# NRF2 target proteins in human SH-SY5Y neuroblastoma cells with inducible ZNF746 and CDDO-Me treatment

SH-SY5Y neuroblastoma cells, a common neuronal model in Parkinson's disease research, were studied as parental cells or as lines with doxycycline-inducible wild-type ZNF746 (PARIS) or a C571A point mutant. Each was left untreated or given doxycycline, the NRF2 activator CDDO-Me, or both. ZNF746 is a zinc-finger transcriptional repressor that accumulates in Parkinson's disease, and CDDO-Me releases NRF2 from KEAP1 to switch on antioxidant genes. Proteins were quantified with a targeted mass spectrometry panel using heavy-isotope peptide standards.

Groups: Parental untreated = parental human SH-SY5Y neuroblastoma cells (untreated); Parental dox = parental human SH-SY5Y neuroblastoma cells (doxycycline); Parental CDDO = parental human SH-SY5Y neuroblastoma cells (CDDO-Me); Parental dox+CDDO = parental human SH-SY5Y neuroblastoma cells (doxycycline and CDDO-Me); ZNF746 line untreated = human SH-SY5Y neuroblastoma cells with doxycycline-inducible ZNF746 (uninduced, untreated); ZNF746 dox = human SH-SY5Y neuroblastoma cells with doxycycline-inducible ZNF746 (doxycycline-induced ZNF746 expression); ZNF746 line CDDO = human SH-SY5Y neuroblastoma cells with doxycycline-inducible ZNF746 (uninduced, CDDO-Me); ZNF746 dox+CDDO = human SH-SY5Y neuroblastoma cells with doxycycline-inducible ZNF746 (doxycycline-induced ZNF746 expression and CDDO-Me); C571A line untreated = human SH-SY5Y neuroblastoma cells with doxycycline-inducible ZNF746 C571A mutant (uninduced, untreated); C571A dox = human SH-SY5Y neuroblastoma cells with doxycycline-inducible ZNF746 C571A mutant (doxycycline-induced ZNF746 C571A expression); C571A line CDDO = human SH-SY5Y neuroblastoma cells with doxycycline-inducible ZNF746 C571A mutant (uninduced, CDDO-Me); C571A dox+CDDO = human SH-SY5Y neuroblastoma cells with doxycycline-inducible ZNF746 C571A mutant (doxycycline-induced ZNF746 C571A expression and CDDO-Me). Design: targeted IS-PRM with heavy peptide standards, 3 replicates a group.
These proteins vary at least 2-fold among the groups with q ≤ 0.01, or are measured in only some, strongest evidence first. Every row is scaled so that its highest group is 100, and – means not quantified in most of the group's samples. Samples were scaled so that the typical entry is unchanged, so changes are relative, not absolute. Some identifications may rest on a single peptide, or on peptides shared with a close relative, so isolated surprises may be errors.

gene	protein name	Parental untreated	Parental dox	Parental CDDO	Parental dox+CDDO	ZNF746 line untreated	ZNF746 dox	ZNF746 line CDDO	ZNF746 dox+CDDO	C571A line untreated	C571A dox	C571A line CDDO	C571A dox+CDDO
HMOX1	Heme oxygenase 1	3	3	65	62	4	4	100	92	4	4	79	89
NQO1	NAD(P)H dehydrogenase [quinone] 1	23	24	57	57	32	29	76	62	42	48	95	100
SLC7A11	Cystine/glutamate transporter	15	18	41	39	–	20	73	48	23	22	100	91
NR2F6	Nuclear receptor subfamily 2 group F member 6	62	61	41	38	59	100	38	50	51	50	31	33
MYC	Myc proto-oncogene protein	100	95	72	74	67	68	50	56	53	48	39	41
GCLM	Glutamate--cysteine ligase regulatory subunit	29	29	67	67	34	32	81	61	39	40	96	100
SRXN1	Sulfiredoxin-1	30	27	60	57	27	23	68	39	29	28	96	100
CCND1	G1/S-specific cyclin-D1	99	89	73	69	100	54	72	46	85	71	66	55
TXNRD1	Thioredoxin reductase 1, cytoplasmic	44	49	58	58	65	52	84	80	75	77	93	100
SHMT2	Serine hydroxymethyltransferase, mitochondrial	92	100	71	69	79	85	55	63	68	65	44	48
DNAJB4	DnaJ homolog subfamily B member 4	43	43	73	72	56	46	80	77	59	61	99	100
AKR1C2	Aldo-keto reductase family 1 member C2	73	72	100	100	32	39	56	48	38	44	50	52
SQSTM1	Sequestosome-1	31	30	50	45	42	50	82	54	52	54	98	100
AKR1C[134]		71	72	100	95	36	36	54	55	43	46	61	67
BACH1	Transcription regulator protein BACH1	50	53	82	74	52	50	89	81	–	64	89	100
ABCB6	ATP-binding cassette sub-family B member 6	59	63	100	96	52	48	90	72	49	51	84	87
GSTM4	Glutathione S-transferase Mu 4	62	54	78	83	49	53	83	68	57	62	81	100

HMOX1, NQO1, GCLM, SRXN1 and SLC7A11 rise with CDDO-Me in every line. The rise is smaller for SRXN1, GCLM and NQO1 when wild-type ZNF746 is induced. Some differences are line-level and not due to induction: AKR1C proteins are higher in parental cells than in either engineered line, and the C571A line has higher NQO1 and TXNRD1 even without doxycycline, so the engineered lines are separate derivatives that differ at baseline.